Liver metabolites in wild-type, beta-thalassemia (HbbTh3/+) and Berkeley sickle cell mice

Whole livers were taken at steady state, without treatment, from wild-type C57BL/6 mice and from two mouse models of inherited hemoglobin disorders. One is the HbbTh3/+ beta-thalassemia model, which carries a heterozygous deletion of the adult beta-globin genes. The other is the Berkeley sickle cell model, which makes human sickle hemoglobin in place of mouse hemoglobin. In both diseases the liver, together with the spleen, clears damaged red blood cells, so its metabolism may reflect hemolysis and oxidative stress.

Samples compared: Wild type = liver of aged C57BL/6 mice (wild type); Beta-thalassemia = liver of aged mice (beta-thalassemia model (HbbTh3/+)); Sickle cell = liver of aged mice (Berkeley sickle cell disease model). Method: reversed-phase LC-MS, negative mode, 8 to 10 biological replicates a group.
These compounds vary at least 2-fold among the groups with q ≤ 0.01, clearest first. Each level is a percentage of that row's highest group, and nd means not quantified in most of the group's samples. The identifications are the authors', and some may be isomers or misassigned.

| Name | Wild type | Beta-thalassemia | Sickle cell |
| --- | --- | --- | --- |
| Phosphoenolpyruvic acid | 100 | 11 | 54 |
| 2-Phosphoglyceric acid or 3-Phosphoglyceric acid | 100 | 10 | 41 |
| Citric acid | 100 | 37 | 29 |
| 2-Hydroxyglutaric acid or Citramalic acid | 100 | 96 | 39 |
| Maltotriose | 100 | 24 | 60 |
| Cysteic acid | 27 | 75 | 100 |
| Maltose | 100 | 25 | 61 |
| CMP-N-acetylneuraminic acid | 43 | 57 | 100 |
| Glutathione disulfide | 44 | 44 | 100 |
| 6-Phosphogluconolactone | 100 | 34 | 57 |
| Glycerol 3-phosphate | 32 | 73 | 100 |
| Glucose 6-phosphate | 100 | 39 | 71 |
| Phosphoethanolamine | 46 | 100 | 86 |

Several glycolytic and gluconeogenic intermediates, including phosphoenolpyruvate, 2- or 3-phosphoglycerate and glucose 6-phosphate, are highest in wild-type liver, as are citrate and maltose. Glutathione disulfide, cysteic acid, glycerol 3-phosphate and CMP-N-acetylneuraminic acid peak in sickle cell liver, which fits an oxidative, pro-inflammatory state. Phosphorylated sugar intermediates turn over within seconds after death, so some of their variation may reflect how fast the tissue was frozen.